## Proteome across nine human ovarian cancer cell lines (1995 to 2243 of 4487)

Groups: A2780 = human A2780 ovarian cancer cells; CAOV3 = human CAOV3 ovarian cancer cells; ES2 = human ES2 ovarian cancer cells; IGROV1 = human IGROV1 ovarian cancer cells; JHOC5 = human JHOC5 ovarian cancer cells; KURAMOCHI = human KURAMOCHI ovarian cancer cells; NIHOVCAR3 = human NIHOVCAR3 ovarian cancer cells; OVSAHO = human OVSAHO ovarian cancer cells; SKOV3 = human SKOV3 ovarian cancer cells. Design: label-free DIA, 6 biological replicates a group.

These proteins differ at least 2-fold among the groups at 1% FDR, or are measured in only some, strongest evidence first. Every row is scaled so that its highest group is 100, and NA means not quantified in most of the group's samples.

gene_name	protein	A2780	CAOV3	ES2	IGROV1	JHOC5	KURAMOCHI	NIHOVCAR3	OVSAHO	SKOV3
SCAMP3	Secretory carrier-associated membrane protein 3	51	42	50	54	42	73	100	92	30
HECTD1	E3 ubiquitin-protein ligase HECTD1	49	36	100	44	51	56	33	44	53
NUP205	Nuclear pore complex protein Nup205	86	69	93	100	55	93	75	87	47
DNAJA1	DnaJ homolog subfamily A member 1	70	52	93	73	66	45	89	100	52
RARS1	Arginine--tRNA ligase, cytoplasmic	49	68	62	55	74	57	66	100	61
CCT5	T-complex protein 1 subunit epsilon	44	53	100	78	76	64	71	75	68
CCDC22	Coiled-coil domain-containing protein 22	40	44	58	53	78	41	69	64	100
MAP1S	Microtubule-associated protein 1S	39	58	48	64	39	43	48	100	55
EIF1AX	Eukaryotic translation initiation factor 1A, X-chromosomal	79	39	100	83	70	44	61	60	77
ACOT1	Acyl-coenzyme A thioesterase 1	100	44	37	31	43	46	26	NA	43
TGFB1I1	Transforming growth factor beta-1-induced transcript 1 protein	NA	47	16	NA	NA	66	NA	NA	100
TMEM263	Transmembrane protein 263	53	39	79	50	71	100	33	70	88
NXT2	NTF2-related export protein 2	33	100	31	20	19	6	40	10	23
DYNLRB1	Dynein light chain roadblock-type 1	35	34	55	54	32	100	43	78	80
PDPR	Pyruvate dehydrogenase phosphatase regulatory subunit, mitochondrial	44	42	36	59	43	100	31	56	64
SRPK2	SRSF protein kinase 2	100	32	36	75	57	90	72	99	32
MFSD1	Lysosomal dipeptide transporter MFSD1	12	100	67	NA	33	51	37	46	NA
FNBP1	Formin-binding protein 1	60	17	38	38	39	64	100	83	55
VAMP7	Vesicle-associated membrane protein 7	41	95	80	41	100	29	58	50	86
SMG8	Nonsense-mediated mRNA decay factor SMG8	45	100	58	47	69	33	68	22	75
NCAPH	Condensin complex subunit 2	99	31	100	89	61	53	78	67	66
HDHD2	Haloacid dehalogenase-like hydrolase domain-containing protein 2	98	97	94	28	71	92	100	68	88
CCDC93	Coiled-coil domain-containing protein 93	33	52	49	64	88	56	63	56	100
PTGES	Prostaglandin E synthase	NA	100	NA	18	NA	NA	NA	NA	NA
CTDP1	RNA polymerase II subunit A C-terminal domain phosphatase	100	50	44	43	90	NA	28	35	74
CRAT	Carnitine O-acetyltransferase	31	51	39	31	22	100	NA	91	71
ALG2	Alpha-1,3/1,6-mannosyltransferase ALG2	74	60	25	72	17	22	100	57	81
STX6	Syntaxin-6	100	50	83	69	73	91	78	59	29
SCRIB	Protein scribble homolog	48	53	41	61	53	100	60	65	44
SEPTIN2	Septin-2	64	100	68	76	89	86	47	48	73
MOXD1	DBH-like monooxygenase protein 1	NA	8	65	100	NA	NA	NA	NA	21
NDUFA4	Cytochrome c oxidase subunit NDUFA4	100	37	56	65	99	85	59	58	49
ADD3	Gamma-adducin	38	97	34	45	31	100	43	42	53
UBL5	Ubiquitin-like protein 5	35	36	31	33	24	25	48	100	45
TPPP3	Tubulin polymerization-promoting protein family member 3	NA	NA	NA	10	NA	100	NA	NA	NA
NFXL1	NF-X1-type zinc finger protein NFXL1	69	20	73	58	100	30	66	57	27
CUL4A	Cullin-4A	100	36	36	58	59	61	37	77	64
ENDOG	Endonuclease G, mitochondrial	76	19	68	59	42	14	100	57	89
CCS	Copper chaperone for superoxide dismutase	52	57	34	72	NA	91	100	38	43
EXOSC7	Exosome complex component RRP42	81	30	100	78	60	45	51	36	61
EIF1B/EIF1	Eukaryotic translation initiation factor 1b	62	57	67	66	100	40	73	85	74
ARSB	Arylsulfatase B	75	21	23	23	21	100	15	15	64
PSMD3	26S proteasome non-ATPase regulatory subunit 3	75	65	71	68	84	47	65	55	100
MDC1	Mediator of DNA damage checkpoint protein 1	23	27	63	100	30	38	61	29	30
LRRC57	Leucine-rich repeat-containing protein 57	68	93	49	97	47	68	76	34	100
EXOSC8	Exosome complex component RRP43	84	40	100	76	66	49	32	34	60
NAGA	Alpha-N-acetylgalactosaminidase	66	NA	23	59	NA	100	27	33	65
LUZP1	Leucine zipper protein 1	43	70	61	82	100	87	49	40	97
SH3PXD2B	SH3 and PX domain-containing protein 2B	92	60	29	63	41	100	57	35	27
ARFIP2	Arfaptin-2	34	46	44	30	23	29	100	69	31
NDUFB4	NADH dehydrogenase [ubiquinone] 1 beta subcomplex subunit 4	100	78	65	64	86	40	76	93	78
SCAMP2	Secretory carrier-associated membrane protein 2	34	100	25	72	42	40	20	NA	35
GOLGB1	Golgin subfamily B member 1	50	100	51	43	55	69	88	79	61
PYCR2	Pyrroline-5-carboxylate reductase 2	35	58	77	36	67	78	43	100	36
DDX27	Probable ATP-dependent RNA helicase DDX27	59	41	73	53	66	44	80	100	52
EIF2B5	Translation initiation factor eIF2B subunit epsilon	44	96	66	40	75	75	69	100	69
PICALM	Phosphatidylinositol-binding clathrin assembly protein	89	44	65	93	96	87	49	62	100
IMPDH1	Inosine-5'-monophosphate dehydrogenase 1	50	35	64	71	28	63	31	100	48
CNNM3	Metal transporter CNNM3	NA	100	NA	10	NA	22	27	17	33
CD99L2	CD99 antigen-like protein 2	17	22	36	25	30	30	10	57	100
NCALD	Neurocalcin-delta	NA	NA	NA	100	16	41	NA	NA	NA
RIC8A	Chaperone Ric-8A	44	36	51	41	63	43	59	52	100
ARL3	ADP-ribosylation factor-like protein 3	79	64	59	56	38	52	86	100	77
IDH3G	Isocitrate dehydrogenase [NAD] subunit gamma, mitochondrial	39	100	46	53	49	54	22	77	63
RBFOX2	RNA binding protein fox-1 homolog 2	100	37	59	46	54	47	29	28	55
IPO11	Importin-11	100	38	46	33	35	34	84	16	87
TOE1	Target of EGR1 protein 1	62	100	99	61	52	42	30	63	31
PGAM5	Serine/threonine-protein phosphatase PGAM5, mitochondrial	91	97	59	100	90	62	42	80	80
SLX9	Ribosome biogenesis protein SLX9 homolog	66	28	100	76	45	34	75	47	66
UBE2C	Ubiquitin-conjugating enzyme E2 C	30	26	80	41	74	53	53	100	40
BCKDHA	2-oxoisovalerate dehydrogenase subunit alpha, mitochondrial	43	99	26	39	21	100	44	47	43
DTX3L	E3 ubiquitin-protein ligase DTX3L	41	32	16	9	25	42	100	30	23
RIOX2	Ribosomal oxygenase 2	35	21	100	38	59	30	66	38	38
HERC4	Probable E3 ubiquitin-protein ligase HERC4	51	100	92	54	37	53	68	69	100
UROD	Uroporphyrinogen decarboxylase	36	100	91	38	41	96	52	52	52
ACOX3	Peroxisomal acyl-coenzyme A oxidase 3	NA	NA	12	NA	21	100	23	28	NA
AP1M1	AP-1 complex subunit mu-1	63	63	68	70	51	74	37	80	100
AK3	GTP:AMP phosphotransferase AK3, mitochondrial	36	32	60	74	32	78	100	50	37
MRPS34	Small ribosomal subunit protein mS34	100	47	90	88	92	70	96	81	32
RRAGC	Ras-related GTP-binding protein C	45	88	30	36	100	71	44	56	59
MESD	LRP chaperone MESD	78	100	52	70	65	71	45	40	53
DCUN1D5	DCN1-like protein 5	57	NA	100	21	41	30	31	42	38
BTAF1	TATA-binding protein-associated factor 172	90	56	100	58	38	27	70	55	47
NCKAP1	Nck-associated protein 1	59	81	54	67	61	82	43	48	100
NDUFA12	NADH dehydrogenase [ubiquinone] 1 alpha subcomplex subunit 12	100	56	55	66	80	33	60	90	62
TWF2	Twinfilin-2	69	60	84	82	88	100	83	44	82
GSTT1	Glutathione S-transferase theta-1	23	100	26	49	59	67	56	NA	27
NT5DC2	5'-nucleotidase domain-containing protein 2	98	NA	100	64	NA	58	19	40	NA
ATG3	Ubiquitin-like-conjugating enzyme ATG3	51	84	89	42	60	62	80	44	100
SMC4	Structural maintenance of chromosomes protein 4	85	47	95	91	51	62	85	68	100
IMP3	U3 small nucleolar ribonucleoprotein protein IMP3	94	71	100	98	50	39	80	71	48
TYMP	Thymidine phosphorylase	NA	100	NA	NA	NA	NA	NA	NA	4
CRLF3	Cytokine receptor-like factor 3	100	36	98	91	97	28	81	23	69
SEC16A	Protein transport protein Sec16A	62	52	57	92	47	100	88	50	75
DAGLB	Diacylglycerol lipase-beta	37	39	18	65	100	NA	12	NA	NA
ATG16L1	Autophagy-related protein 16-1	37	40	31	53	40	45	44	28	100
MAP4K4	Mitogen-activated protein kinase kinase kinase kinase 4	24	34	89	61	100	42	42	NA	58
OCIAD1	OCIA domain-containing protein 1	61	100	48	31	50	41	71	46	28
PPP1R18	Phostensin	27	67	100	28	51	70	36	26	67
TPR	Nucleoprotein TPR	84	48	68	100	68	77	73	78	58
NAP1L4	Nucleosome assembly protein 1-like 4	82	42	68	67	51	66	48	71	100
ERG28	Ergosterol biosynthetic protein 28 homolog	46	100	23	52	46	53	61	35	38
HNRNPA1	Heterogeneous nuclear ribonucleoprotein A1	100	45	86	97	62	58	76	85	59
TPM3	Tropomyosin alpha-3 chain	48	100	53	44	65	85	57	49	73
TRA2A	Transformer-2 protein homolog alpha	79	36	98	100	86	49	65	35	64
URI1	Unconventional prefoldin RPB5 interactor 1	85	48	28	55	52	97	100	80	37
POLRMT	DNA-directed RNA polymerase, mitochondrial	29	45	47	75	44	NA	65	100	74
DHRS2	Dehydrogenase/reductase SDR family member 2, mitochondrial	NA	NA	NA	NA	NA	15	NA	NA	100
ATG5	Autophagy protein 5	40	47	43	48	40	50	38	20	100
POLD1	DNA polymerase delta catalytic subunit	100	66	50	82	50	38	32	37	39
HCCS	Holocytochrome c-type synthase	36	39	41	50	100	26	33	69	50
METAP2	Methionine aminopeptidase 2	47	63	69	60	100	31	34	33	74
TMEM63A	Mechanosensitive cation channel TMEM63A	20	100	NA	36	81	40	26	28	62
YTHDF2	YTH domain-containing family protein 2	100	46	80	76	96	70	53	90	73
APPL1	DCC-interacting protein 13-alpha	45	65	56	38	42	59	65	99	100
DDX24	ATP-dependent RNA helicase DDX24	76	95	88	81	41	36	100	38	86
COX7A2L	Cytochrome c oxidase subunit 7A2-like, mitochondrial	52	33	27	29	47	100	30	25	18
COMTD1	Catechol O-methyltransferase domain-containing protein 1	NA	73	NA	26	NA	25	71	100	NA
PFKFB2	6-phosphofructo-2-kinase/fructose-2,6-bisphosphatase 2	37	38	NA	36	100	59	63	62	26
SLAIN2	SLAIN motif-containing protein 2	100	36	90	52	66	53	78	49	91
FRG1	Protein FRG1	100	32	69	50	65	31	52	51	61
CAB39	Calcium-binding protein 39	46	48	100	53	58	73	68	38	95
CCAR1	Cell division cycle and apoptosis regulator protein 1	100	75	76	93	50	45	75	69	78
TFB2M	Dimethyladenosine transferase 2, mitochondrial	30	39	66	35	38	38	35	100	NA
ARPC1B	Actin-related protein 2/3 complex subunit 1B	41	64	61	46	48	100	56	61	72
ANP32B	Acidic leucine-rich nuclear phosphoprotein 32 family member B	100	52	62	90	42	45	73	62	66
ZNRF2	E3 ubiquitin-protein ligase ZNRF2	16	80	28	NA	74	82	100	62	76
DFFA	DNA fragmentation factor subunit alpha	81	45	84	92	56	89	100	76	49
SCD5	Stearoyl-CoA desaturase 5	NA	17	NA	14	NA	NA	100	18	34
CHMP3	Charged multivesicular body protein 3	25	46	40	35	47	54	34	35	100
AKAP9	A-kinase anchor protein 9	NA	9	100	24	11	26	45	19	NA
TNFAIP2	Tumor necrosis factor alpha-induced protein 2	73	29	29	77	55	64	54	100	50
CBR3	Carbonyl reductase [NADPH] 3	NA	100	37	28	NA	32	33	19	48
PGM2L1	Glucose 1,6-bisphosphate synthase	NA	30	18	20	44	32	100	13	53
AXL	Tyrosine-protein kinase receptor UFO	20	40	40	11	21	10	NA	NA	100
STAT5B	Signal transducer and activator of transcription 5B	44	16	64	41	71	39	NA	32	100
MROH1	Maestro heat-like repeat-containing protein family member 1	NA	76	NA	18	56	100	26	35	21
APIP	Methylthioribulose-1-phosphate dehydratase	50	58	70	NA	47	82	33	49	100
NCAPD2	Condensin complex subunit 1	75	39	100	86	65	52	68	54	65
CYTH3	Cytohesin-3	25	49	40	44	32	30	100	40	25
SCLY	Selenocysteine lyase	100	75	63	33	18	73	57	63	34
MAPK14	Mitogen-activated protein kinase 14	65	39	87	57	85	89	39	79	100
SYPL1	Synaptophysin-like protein 1	54	100	50	54	74	78	42	72	51
TRMT6	tRNA (adenine(58)-N(1))-methyltransferase non-catalytic subunit TRM6	35	39	96	34	100	29	68	58	35
CDK9	Cyclin-dependent kinase 9	76	37	64	54	65	37	100	42	55
SRP19	Signal recognition particle 19 kDa protein	48	84	77	62	91	34	100	95	94
ABCD1	ATP-binding cassette sub-family D member 1	NA	24	NA	NA	22	22	NA	100	13
GNPDA2	Glucosamine-6-phosphate deaminase 2	54	NA	100	28	37	26	62	34	NA
MBOAT2	Membrane-bound glycerophospholipid O-acyltransferase 2	52	100	32	NA	11	NA	29	46	62
ACOT8	Acyl-coenzyme A thioesterase 8	NA	37	28	26	25	100	57	51	21
RPN2	Dolichyl-diphosphooligosaccharide--protein glycosyltransferase subunit 2	59	64	50	69	78	100	62	47	59
CHMP2A	Charged multivesicular body protein 2a	18	100	18	40	27	29	27	26	51
THOC6	THO complex subunit 6	100	99	78	93	77	69	50	66	43
UCHL5	Ubiquitin carboxyl-terminal hydrolase isozyme L5	90	41	100	56	68	83	82	82	69
CDK2	Cyclin-dependent kinase 2	43	100	41	69	49	42	43	27	38
JAGN1	Protein jagunal homolog 1	81	100	34	41	57	45	74	61	59
CWF19L1	CWF19-like protein 1	62	100	92	83	62	36	99	98	35
DNPEP	Aspartyl aminopeptidase	62	71	46	50	59	100	81	71	58
L3HYPDH	Trans-3-hydroxy-L-proline dehydratase	NA	46	100	NA	77	42	NA	18	53
CDC73	Parafibromin	100	42	63	54	50	49	65	52	41
ARSA	Arylsulfatase A	39	100	NA	78	84	90	10	44	84
PDCD2L	Programmed cell death protein 2-like	27	34	26	24	32	24	100	26	24
ACTG1	Actin, cytoplasmic 2	12	58	15	29	38	83	28	30	100
MSH3	DNA mismatch repair protein Msh3	81	73	66	NA	41	21	100	92	59
GPR89A/GPR89B	Golgi pH regulator A	45	100	28	26	13	75	40	66	31
UBTF	Nucleolar transcription factor 1	56	39	36	100	45	51	58	63	76
RCN1	Reticulocalbin-1	63	85	44	77	67	100	83	87	82
WDR33	pre-mRNA 3' end processing protein WDR33	71	33	70	100	67	40	74	56	47
NT5C3A	Cytosolic 5'-nucleotidase 3A	36	100	59	43	65	75	48	33	66
RABL6	Rab-like protein 6	100	31	57	50	34	73	70	48	94
KARS1	Lysine--tRNA ligase	69	49	65	85	100	52	70	76	99
MDN1	Midasin	95	54	100	40	85	57	60	27	44
CRNKL1	Crooked neck-like protein 1	81	46	91	90	79	38	92	100	42
SYNJ2BP	Synaptojanin-2-binding protein	50	58	32	36	68	49	100	45	55
PKN1	Serine/threonine-protein kinase N1	35	43	28	27	45	23	22	100	36
PARP4	Protein mono-ADP-ribosyltransferase PARP4	NA	37	27	52	84	42	NA	35	100
RELA	Transcription factor p65	46	72	100	53	73	71	62	74	92
RPRD1B	Regulation of nuclear pre-mRNA domain-containing protein 1B	55	40	44	57	57	80	71	100	37
LMF2	Lipase maturation factor 2	31	77	30	41	100	46	NA	26	79
STRN	Striatin	43	70	37	54	34	65	49	48	100
INTS9	Integrator complex subunit 9	74	28	74	79	56	26	100	66	NA
ANKRD13A	Ankyrin repeat domain-containing protein 13A	NA	NA	100	NA	NA	12	NA	NA	28
CHD8	Chromodomain-helicase-DNA-binding protein 8	100	34	49	64	29	39	51	37	21
IREB2	Iron-responsive element-binding protein 2	30	100	NA	16	18	19	26	NA	29
NT5DC1	5'-nucleotidase domain-containing protein 1	25	37	52	38	57	52	71	35	100
LONP2	Lon protease homolog 2, peroxisomal	25	32	39	36	100	NA	37	34	72
TMED9	Transmembrane emp24 domain-containing protein 9	49	76	32	32	63	32	51	100	58
INTS4	Integrator complex subunit 4	45	17	29	51	30	69	100	31	NA
ARFIP1	Arfaptin-1	39	62	38	56	44	71	100	42	68
CEP55	Centrosomal protein of 55 kDa	NA	42	100	37	45	37	37	91	22
HSD17B8	(3R)-3-hydroxyacyl-CoA dehydrogenase	43	34	NA	90	24	66	100	47	32
HDHD5	Haloacid dehalogenase-like hydrolase domain-containing 5	100	85	43	82	41	40	35	25	33
C11orf68	UPF0696 protein C11orf68	22	36	100	25	52	35	35	41	47
AKAP1	A-kinase anchor protein 1, mitochondrial	24	52	49	100	68	24	87	31	57
SFSWAP	Splicing factor, suppressor of white-apricot homolog	100	65	46	74	52	24	44	69	40
CLCN7	H(+)/Cl(-) exchange transporter 7	42	93	28	31	81	81	NA	26	100
FUBP1	Far upstream element-binding protein 1	64	72	71	46	99	68	87	100	54
UBE2V2	Ubiquitin-conjugating enzyme E2 variant 2	73	78	71	38	48	100	71	40	66
NDUFAB1	Acyl carrier protein, mitochondrial	55	36	43	38	51	100	45	66	22
MRPL12	Large ribosomal subunit protein bL12m	48	100	55	46	66	45	66	99	63
RPS29	Small ribosomal subunit protein uS14	91	36	100	77	68	54	76	65	42
PPP1R12A	Protein phosphatase 1 regulatory subunit 12A	59	78	41	84	68	83	57	60	100
NUDT16	U8 snoRNA-decapping enzyme	62	18	47	58	49	55	100	62	55
RAB6B	Ras-related protein Rab-6B	23	23	NA	27	24	100	77	27	15
ERP44	Endoplasmic reticulum resident protein 44	77	83	47	75	60	91	81	100	97
PACS1	Phosphofurin acidic cluster sorting protein 1	34	58	71	46	34	89	50	70	100
ARIH1	E3 ubiquitin-protein ligase ARIH1	43	56	55	72	72	34	100	37	57
ARPC5	Actin-related protein 2/3 complex subunit 5	31	45	45	40	39	100	30	44	63
COX20	Cytochrome c oxidase assembly protein COX20, mitochondrial	90	100	22	44	58	73	49	69	25
GTF2H2/GTF2H2C	General transcription factor IIH subunit 2	100	21	91	48	74	41	60	42	36
CERS2	Ceramide synthase 2	56	44	47	53	56	46	32	53	100
PAAF1	Proteasomal ATPase-associated factor 1	52	35	50	39	47	54	100	42	86
TRMT1	tRNA (guanine(26)-N(2))-dimethyltransferase	85	64	71	64	78	27	26	100	38
GORASP2	Golgi reassembly-stacking protein 2	45	97	51	64	70	93	42	63	100
GNL2	Nucleolar GTP-binding protein 2	50	52	100	50	59	30	51	66	39
SSB	Lupus La protein	100	44	50	74	43	83	67	58	75
PSAP	Prosaposin	26	100	NA	16	32	31	21	50	52
GTF3C4	General transcription factor 3C polypeptide 4	72	37	62	68	35	55	100	48	36
PDS5B	Sister chromatid cohesion protein PDS5 homolog B	78	93	49	74	34	100	47	37	67
TAP1	Antigen peptide transporter 1	98	62	NA	14	86	100	16	38	45
RPRD2	Regulation of nuclear pre-mRNA domain-containing protein 2	100	53	58	95	32	68	89	92	34
XPR1	Solute carrier family 53 member 1	39	45	17	52	16	79	64	100	NA
PPP1R13L	RelA-associated inhibitor	16	34	NA	21	73	38	25	NA	100
THOC2	THO complex subunit 2	88	91	74	73	57	47	100	64	45
CEBPD	CCAAT/enhancer-binding protein delta	44	100	NA	17	12	NA	NA	NA	22
NDC80	Kinetochore protein NDC80 homolog	37	18	100	39	54	24	58	28	61
KIF21A	Kinesin-like protein KIF21A	100	57	62	24	93	39	81	39	73
IFIT5	Interferon-induced protein with tetratricopeptide repeats 5	100	38	64	23	NA	15	44	19	34
MSI2	RNA-binding protein Musashi homolog 2	54	28	46	100	38	65	87	41	23
DLST	Dihydrolipoyllysine-residue succinyltransferase component of 2-oxoglutarate dehydrogenase complex, mitochondrial	55	98	47	61	68	98	100	56	77
VAPB	Vesicle-associated membrane protein-associated protein B/C	46	100	37	52	56	74	65	47	51
TP53BP2	Apoptosis-stimulating of p53 protein 2	23	23	35	34	100	64	32	33	23
HNRNPH3	Heterogeneous nuclear ribonucleoprotein H3	92	85	80	63	61	45	100	51	82
PIK3C3	Phosphatidylinositol 3-kinase catalytic subunit type 3	91	34	99	39	63	37	100	89	68
ICMT	Protein-S-isoprenylcysteine O-methyltransferase	79	76	36	56	35	100	98	37	75
PTPA	Serine/threonine-protein phosphatase 2A activator	81	37	70	53	38	74	83	67	100
SLC44A2	Choline transporter-like protein 2	21	100	NA	15	NA	18	51	NA	NA
LYPLA1	Acyl-protein thioesterase 1	82	46	86	80	91	90	100	46	62
EEFSEC	Selenocysteine-specific elongation factor	43	38	36	44	29	67	100	85	50
MTX1	Metaxin-1	59	76	40	52	48	100	66	79	48
NOL6	Nucleolar protein 6	69	45	100	58	42	31	80	83	43
PRKD2	Serine/threonine-protein kinase D2	40	16	NA	51	35	100	16	23	20
HMGN5	High mobility group nucleosome-binding domain-containing protein 5	100	46	30	37	31	NA	19	31	NA
SEC24A	Protein transport protein Sec24A	33	76	58	67	65	100	46	94	62
VAMP8	Vesicle-associated membrane protein 8	NA	100	NA	22	39	24	35	41	33
UXS1	UDP-glucuronic acid decarboxylase 1	NA	33	NA	19	100	20	NA	16	31
CFDP1	Craniofacial development protein 1	100	39	80	67	54	69	22	67	76
LMCD1	LIM and cysteine-rich domains protein 1	28	18	26	18	15	40	100	11	17
GRB7	Growth factor receptor-bound protein 7	NA	NA	NA	100	21	17	NA	13	NA